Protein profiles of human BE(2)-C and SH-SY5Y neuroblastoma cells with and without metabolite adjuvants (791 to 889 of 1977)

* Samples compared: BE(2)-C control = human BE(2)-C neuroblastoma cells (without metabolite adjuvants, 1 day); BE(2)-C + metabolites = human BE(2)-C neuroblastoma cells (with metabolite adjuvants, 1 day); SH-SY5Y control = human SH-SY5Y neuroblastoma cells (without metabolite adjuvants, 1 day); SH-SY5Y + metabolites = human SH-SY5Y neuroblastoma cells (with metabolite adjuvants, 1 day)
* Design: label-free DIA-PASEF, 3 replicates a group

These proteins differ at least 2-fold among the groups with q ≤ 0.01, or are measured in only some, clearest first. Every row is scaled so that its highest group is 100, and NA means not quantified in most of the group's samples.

* CBX1 – Chromobox protein homolog 1 | BE(2)-C control = 36, BE(2)-C + metabolites = 41, SH-SY5Y control = 100, SH-SY5Y + metabolites = 86
* NOP9 – Nucleolar protein 9 | BE(2)-C control = 100, BE(2)-C + metabolites = 95, SH-SY5Y control = 55, SH-SY5Y + metabolites = 43
* CERT1 – Ceramide transfer protein | BE(2)-C control = 100, BE(2)-C + metabolites = 97, SH-SY5Y control = 40, SH-SY5Y + metabolites = 51
* ITPR1 – Inositol 1,4,5-trisphosphate-gated calcium channel ITPR1 | BE(2)-C control = 100, BE(2)-C + metabolites = 97, SH-SY5Y control = 59, SH-SY5Y + metabolites = 43
* EMILIN1 – EMILIN-1 | BE(2)-C control = 31, BE(2)-C + metabolites = 31, SH-SY5Y control = 40, SH-SY5Y + metabolites = 100
* KANK2 – KN motif and ankyrin repeat domain-containing protein 2 | BE(2)-C control = 39, BE(2)-C + metabolites = 36, SH-SY5Y control = 86, SH-SY5Y + metabolites = 100
* PFN1 – Profilin-1 | BE(2)-C control = 40, BE(2)-C + metabolites = 38, SH-SY5Y control = 100, SH-SY5Y + metabolites = 74
* FAM98A – Protein FAM98A | BE(2)-C control = 100, BE(2)-C + metabolites = 91, SH-SY5Y control = 41, SH-SY5Y + metabolites = 46
* DACH1 – Dachshund homolog 1 | BE(2)-C control = 100, BE(2)-C + metabolites = 95, SH-SY5Y control = 44, SH-SY5Y + metabolites = 35
* PHYH – Phytanoyl-CoA dioxygenase, peroxisomal | BE(2)-C control = 34, BE(2)-C + metabolites = 26, SH-SY5Y control = 83, SH-SY5Y + metabolites = 100
* GNL1 – Guanine nucleotide-binding protein-like 1 | BE(2)-C control = 44, BE(2)-C + metabolites = 44, SH-SY5Y control = 100, SH-SY5Y + metabolites = 88
* RELA – Transcription factor p65 | BE(2)-C control = 40, BE(2)-C + metabolites = 40, SH-SY5Y control = 95, SH-SY5Y + metabolites = 100
* MAP4K4 – Mitogen-activated protein kinase kinase kinase kinase 4 | BE(2)-C control = 42, BE(2)-C + metabolites = 41, SH-SY5Y control = 99, SH-SY5Y + metabolites = 100
* GTPBP1 – GTP-binding protein 1 | BE(2)-C control = 98, BE(2)-C + metabolites = 100, SH-SY5Y control = 44, SH-SY5Y + metabolites = 43
* DDX60L – Probable ATP-dependent RNA helicase DDX60-like | BE(2)-C control = 17, BE(2)-C + metabolites = NA, SH-SY5Y control = 100, SH-SY5Y + metabolites = 36
* COX4I1 – Cytochrome c oxidase subunit 4 isoform 1, mitochondrial | BE(2)-C control = 100, BE(2)-C + metabolites = 93, SH-SY5Y control = 45, SH-SY5Y + metabolites = 45
* DTX3L – E3 ubiquitin-protein ligase DTX3L | BE(2)-C control = 34, BE(2)-C + metabolites = 33, SH-SY5Y control = 81, SH-SY5Y + metabolites = 100
* CAPN1 – Calpain-1 catalytic subunit | BE(2)-C control = 46, BE(2)-C + metabolites = 45, SH-SY5Y control = 99, SH-SY5Y + metabolites = 100
* CD47 – Leukocyte surface antigen CD47 | BE(2)-C control = 100, BE(2)-C + metabolites = 97, SH-SY5Y control = 48, SH-SY5Y + metabolites = 42
* NGFR – Tumor necrosis factor receptor superfamily member 16 | BE(2)-C control = 25, BE(2)-C + metabolites = 29, SH-SY5Y control = 65, SH-SY5Y + metabolites = 100
* FAM114A1 – Protein NOXP20 | BE(2)-C control = NA, BE(2)-C + metabolites = 11, SH-SY5Y control = 76, SH-SY5Y + metabolites = 100
* TMPPE – Transmembrane protein with metallophosphoesterase domain | BE(2)-C control = 34, BE(2)-C + metabolites = 31, SH-SY5Y control = 100, SH-SY5Y + metabolites = 85
* UBAP2 – Ubiquitin-associated protein 2 | BE(2)-C control = 100, BE(2)-C + metabolites = 99, SH-SY5Y control = 43, SH-SY5Y + metabolites = 50
* ARMC10 – Armadillo repeat-containing protein 10 | BE(2)-C control = 45, BE(2)-C + metabolites = 43, SH-SY5Y control = 96, SH-SY5Y + metabolites = 100
* PIGN – GPI ethanolamine phosphate transferase 1 | BE(2)-C control = 17, BE(2)-C + metabolites = 30, SH-SY5Y control = 100, SH-SY5Y + metabolites = 100
* HAT1 – Histone acetyltransferase type B catalytic subunit | BE(2)-C control = 42, BE(2)-C + metabolites = 49, SH-SY5Y control = 94, SH-SY5Y + metabolites = 100
* SEZ6L2 – Seizure 6-like protein 2 | BE(2)-C control = 87, BE(2)-C + metabolites = 100, SH-SY5Y control = 42, SH-SY5Y + metabolites = 45
* UBXN1 – UBX domain-containing protein 1 | BE(2)-C control = 46, BE(2)-C + metabolites = 46, SH-SY5Y control = 99, SH-SY5Y + metabolites = 100
* STXBP5 – Syntaxin-binding protein 5 | BE(2)-C control = 95, BE(2)-C + metabolites = 100, SH-SY5Y control = 44, SH-SY5Y + metabolites = 48
* UAP1L1 – UDP-N-acetylhexosamine pyrophosphorylase-like protein 1 | BE(2)-C control = 94, BE(2)-C + metabolites = 100, SH-SY5Y control = 45, SH-SY5Y + metabolites = 45
* CTNNA2 – Catenin alpha-2 | BE(2)-C control = 99, BE(2)-C + metabolites = 100, SH-SY5Y control = 45, SH-SY5Y + metabolites = 41
* SLC38A10 – Solute carrier family 38 member 10 | BE(2)-C control = 42, BE(2)-C + metabolites = 34, SH-SY5Y control = 80, SH-SY5Y + metabolites = 100
* CTU1 – Cytoplasmic tRNA 2-thiolation protein 1 | BE(2)-C control = 100, BE(2)-C + metabolites = 95, SH-SY5Y control = 38, SH-SY5Y + metabolites = 40
* RPA3 – Replication protein A 14 kDa subunit | BE(2)-C control = 38, BE(2)-C + metabolites = 46, SH-SY5Y control = 100, SH-SY5Y + metabolites = 91
* FLNC – Filamin-C | BE(2)-C control = 98, BE(2)-C + metabolites = 100, SH-SY5Y control = 47, SH-SY5Y + metabolites = 60
* SMTN – Smoothelin | BE(2)-C control = 26, BE(2)-C + metabolites = 19, SH-SY5Y control = 46, SH-SY5Y + metabolites = 100
* TJP1 – Tight junction protein 1 | BE(2)-C control = 48, BE(2)-C + metabolites = 44, SH-SY5Y control = 88, SH-SY5Y + metabolites = 100
* REL – Proto-oncogene c-Rel | BE(2)-C control = 31, BE(2)-C + metabolites = 36, SH-SY5Y control = 84, SH-SY5Y + metabolites = 100
* NTHL1 – Endonuclease III-like protein 1 | BE(2)-C control = 100, BE(2)-C + metabolites = 98, SH-SY5Y control = 64, SH-SY5Y + metabolites = 36
* CARS2 – Probable cysteine--tRNA ligase, mitochondrial | BE(2)-C control = 100, BE(2)-C + metabolites = 91, SH-SY5Y control = 61, SH-SY5Y + metabolites = 42
* ABCB7 – Iron-sulfur clusters transporter ABCB7, mitochondrial | BE(2)-C control = 100, BE(2)-C + metabolites = 88, SH-SY5Y control = 51, SH-SY5Y + metabolites = 42
* OXA1L – Mitochondrial inner membrane protein OXA1L | BE(2)-C control = 100, BE(2)-C + metabolites = 96, SH-SY5Y control = 47, SH-SY5Y + metabolites = 41
* TRIM9 – E3 ubiquitin-protein ligase TRIM9 | BE(2)-C control = 100, BE(2)-C + metabolites = 96, SH-SY5Y control = 23, SH-SY5Y + metabolites = 28
* RPA2 – Replication protein A 32 kDa subunit | BE(2)-C control = 43, BE(2)-C + metabolites = 42, SH-SY5Y control = 86, SH-SY5Y + metabolites = 100
* IFNGR1 – Interferon gamma receptor 1 | BE(2)-C control = 73, BE(2)-C + metabolites = 100, SH-SY5Y control = 20, SH-SY5Y + metabolites = 45
* GLCE – D-glucuronyl C5-epimerase | BE(2)-C control = 85, BE(2)-C + metabolites = 100, SH-SY5Y control = 38, SH-SY5Y + metabolites = 36
* ARSA – Arylsulfatase A | BE(2)-C control = 46, BE(2)-C + metabolites = 41, SH-SY5Y control = 98, SH-SY5Y + metabolites = 100
* WARS2 – Tryptophan--tRNA ligase, mitochondrial | BE(2)-C control = 100, BE(2)-C + metabolites = 92, SH-SY5Y control = 52, SH-SY5Y + metabolites = 39
* OAS3 – 2'-5'-oligoadenylate synthase 3 | BE(2)-C control = 90, BE(2)-C + metabolites = 100, SH-SY5Y control = 50, SH-SY5Y + metabolites = 41
* KRCC1 – Lysine-rich coiled-coil protein 1 | BE(2)-C control = 16, BE(2)-C + metabolites = 18, SH-SY5Y control = 35, SH-SY5Y + metabolites = 100
* PRDX5 – Peroxiredoxin-5, mitochondrial | BE(2)-C control = 47, BE(2)-C + metabolites = 44, SH-SY5Y control = 100, SH-SY5Y + metabolites = 85
* SUV39H1 – Histone-lysine N-methyltransferase SUV39H1 | BE(2)-C control = 100, BE(2)-C + metabolites = 97, SH-SY5Y control = 34, SH-SY5Y + metabolites = 42
* DDX60 – Probable ATP-dependent RNA helicase DDX60 | BE(2)-C control = 25, BE(2)-C + metabolites = NA, SH-SY5Y control = 97, SH-SY5Y + metabolites = 100
* SPRYD4 – SPRY domain-containing protein 4 | BE(2)-C control = 100, BE(2)-C + metabolites = 88, SH-SY5Y control = 39, SH-SY5Y + metabolites = 43
* IQGAP3 – Ras GTPase-activating-like protein IQGAP3 | BE(2)-C control = 49, BE(2)-C + metabolites = 45, SH-SY5Y control = 62, SH-SY5Y + metabolites = 100
* SAP130 – Histone deacetylase complex subunit SAP130 | BE(2)-C control = 39, BE(2)-C + metabolites = 42, SH-SY5Y control = 100, SH-SY5Y + metabolites = 80
* DDX11 – ATP-dependent DNA helicase DDX11 | BE(2)-C control = 100, BE(2)-C + metabolites = 80, SH-SY5Y control = NA, SH-SY5Y + metabolites = 18
* FBXL18 – F-box/LRR-repeat protein 18 | BE(2)-C control = 39, BE(2)-C + metabolites = 42, SH-SY5Y control = 100, SH-SY5Y + metabolites = 89
* XRCC6 – X-ray repair cross-complementing protein 6 | BE(2)-C control = 93, BE(2)-C + metabolites = 100, SH-SY5Y control = 47, SH-SY5Y + metabolites = 48
* FN3K – Fructosamine-3-kinase | BE(2)-C control = 43, BE(2)-C + metabolites = 42, SH-SY5Y control = 100, SH-SY5Y + metabolites = 93
* ENDOD1 – Endonuclease domain-containing 1 protein | BE(2)-C control = 100, BE(2)-C + metabolites = 83, SH-SY5Y control = 43, SH-SY5Y + metabolites = 51
* MBD1 – Methyl-CpG-binding domain protein 1 | BE(2)-C control = 38, BE(2)-C + metabolites = 42, SH-SY5Y control = 100, SH-SY5Y + metabolites = 74
* GOT2 – Aspartate aminotransferase, mitochondrial | BE(2)-C control = 100, BE(2)-C + metabolites = 89, SH-SY5Y control = 54, SH-SY5Y + metabolites = 45
* SCD5 – Stearoyl-CoA desaturase 5 | BE(2)-C control = 39, BE(2)-C + metabolites = 45, SH-SY5Y control = 86, SH-SY5Y + metabolites = 100
* SWAP70 – Switch-associated protein 70 | BE(2)-C control = 37, BE(2)-C + metabolites = 41, SH-SY5Y control = 93, SH-SY5Y + metabolites = 100
* EHBP1 – EH domain-binding protein 1 | BE(2)-C control = 39, BE(2)-C + metabolites = 41, SH-SY5Y control = 79, SH-SY5Y + metabolites = 100
* MEIS2 – Homeobox protein Meis2 | BE(2)-C control = 44, BE(2)-C + metabolites = 43, SH-SY5Y control = 100, SH-SY5Y + metabolites = 96
* RAVER2 – Ribonucleoprotein PTB-binding 2 | BE(2)-C control = 33, BE(2)-C + metabolites = 31, SH-SY5Y control = 100, SH-SY5Y + metabolites = 81
* UACA – Uveal autoantigen with coiled-coil domains and ankyrin repeats | BE(2)-C control = 24, BE(2)-C + metabolites = 22, SH-SY5Y control = 75, SH-SY5Y + metabolites = 100
* CRTAP – Cartilage-associated protein | BE(2)-C control = 42, BE(2)-C + metabolites = 39, SH-SY5Y control = 77, SH-SY5Y + metabolites = 100
* SYNM – Synemin | BE(2)-C control = 89, BE(2)-C + metabolites = 100, SH-SY5Y control = 42, SH-SY5Y + metabolites = 67
* TPCN1 – Two pore channel protein 1 | BE(2)-C control = 88, BE(2)-C + metabolites = 100, SH-SY5Y control = 31, SH-SY5Y + metabolites = 27
* PITPNA – Phosphatidylinositol transfer protein alpha isoform | BE(2)-C control = 44, BE(2)-C + metabolites = 47, SH-SY5Y control = 96, SH-SY5Y + metabolites = 100
* CHMP1B – Charged multivesicular body protein 1b | BE(2)-C control = 38, BE(2)-C + metabolites = 40, SH-SY5Y control = 100, SH-SY5Y + metabolites = 82
* DFFA – DNA fragmentation factor subunit alpha | BE(2)-C control = 45, BE(2)-C + metabolites = 43, SH-SY5Y control = 100, SH-SY5Y + metabolites = 84
* AK4 – Adenylate kinase 4, mitochondrial | BE(2)-C control = 46, BE(2)-C + metabolites = 40, SH-SY5Y control = 100, SH-SY5Y + metabolites = 79
* PITHD1 – PITH domain-containing protein 1 | BE(2)-C control = 42, BE(2)-C + metabolites = 43, SH-SY5Y control = 86, SH-SY5Y + metabolites = 100
* UNC5B – Netrin receptor UNC5B | BE(2)-C control = 65, BE(2)-C + metabolites = 100, SH-SY5Y control = 32, SH-SY5Y + metabolites = 52
* RAB4B – Ras-related protein Rab-4B | BE(2)-C control = 43, BE(2)-C + metabolites = 44, SH-SY5Y control = 85, SH-SY5Y + metabolites = 100
* LNPEP – Leucyl-cystinyl aminopeptidase | BE(2)-C control = 98, BE(2)-C + metabolites = 100, SH-SY5Y control = 42, SH-SY5Y + metabolites = 52
* HPCAL4 – Hippocalcin-like protein 4 | BE(2)-C control = 22, BE(2)-C + metabolites = 16, SH-SY5Y control = 100, SH-SY5Y + metabolites = 76
* FHL1 – Four and a half LIM domains protein 1 | BE(2)-C control = 41, BE(2)-C + metabolites = 49, SH-SY5Y control = 98, SH-SY5Y + metabolites = 100
* AIFM2 – Ferroptosis suppressor protein 1 | BE(2)-C control = 100, BE(2)-C + metabolites = 96, SH-SY5Y control = 37, SH-SY5Y + metabolites = 43
* FEV – Protein FEV | BE(2)-C control = 94, BE(2)-C + metabolites = 100, SH-SY5Y control = 30, SH-SY5Y + metabolites = 58
* LAMC1 – Laminin subunit gamma-1 | BE(2)-C control = 100, BE(2)-C + metabolites = 96, SH-SY5Y control = 41, SH-SY5Y + metabolites = 54
* COX6B1 – Cytochrome c oxidase subunit 6B1 | BE(2)-C control = 89, BE(2)-C + metabolites = 100, SH-SY5Y control = 77, SH-SY5Y + metabolites = 30
* STT3A – Dolichyl-diphosphooligosaccharide--protein glycosyltransferase subunit STT3A | BE(2)-C control = 100, BE(2)-C + metabolites = 97, SH-SY5Y control = 47, SH-SY5Y + metabolites = 51
* PPP1R16B – Protein phosphatase 1 regulatory inhibitor subunit 16B | BE(2)-C control = 91, BE(2)-C + metabolites = 100, SH-SY5Y control = NA, SH-SY5Y + metabolites = 20
* ANKRD46 – Ankyrin repeat domain-containing protein 46 | BE(2)-C control = 87, BE(2)-C + metabolites = 100, SH-SY5Y control = 34, SH-SY5Y + metabolites = 42
* MID1IP1 – Mid1-interacting protein 1 | BE(2)-C control = 89, BE(2)-C + metabolites = 100, SH-SY5Y control = 25, SH-SY5Y + metabolites = 43
* BROX – BRO1 domain-containing protein BROX | BE(2)-C control = 41, BE(2)-C + metabolites = 43, SH-SY5Y control = 100, SH-SY5Y + metabolites = 89
* NDUFA9 – NADH dehydrogenase [ubiquinone] 1 alpha subcomplex subunit 9, mitochondrial | BE(2)-C control = 100, BE(2)-C + metabolites = 99, SH-SY5Y control = 47, SH-SY5Y + metabolites = 46
* S100A6 – Protein S100-A6 | BE(2)-C control = 100, BE(2)-C + metabolites = 87, SH-SY5Y control = 43, SH-SY5Y + metabolites = 19
* PLD3 – 5'-3' exonuclease PLD3 | BE(2)-C control = 100, BE(2)-C + metabolites = 92, SH-SY5Y control = 46, SH-SY5Y + metabolites = 70
* CBX6 – Chromobox protein homolog 6 | BE(2)-C control = 100, BE(2)-C + metabolites = 82, SH-SY5Y control = 29, SH-SY5Y + metabolites = 35
* XRCC5 – X-ray repair cross-complementing protein 5 | BE(2)-C control = 93, BE(2)-C + metabolites = 100, SH-SY5Y control = 51, SH-SY5Y + metabolites = 47
* PECR – Peroxisomal trans-2-enoyl-CoA reductase | BE(2)-C control = 100, BE(2)-C + metabolites = 97, SH-SY5Y control = 37, SH-SY5Y + metabolites = 33
* MEA1 – Male-enhanced antigen 1 | BE(2)-C control = 25, BE(2)-C + metabolites = 20, SH-SY5Y control = 100, SH-SY5Y + metabolites = NA
* ELOA – Elongin-A | BE(2)-C control = 42, BE(2)-C + metabolites = 42, SH-SY5Y control = 100, SH-SY5Y + metabolites = 90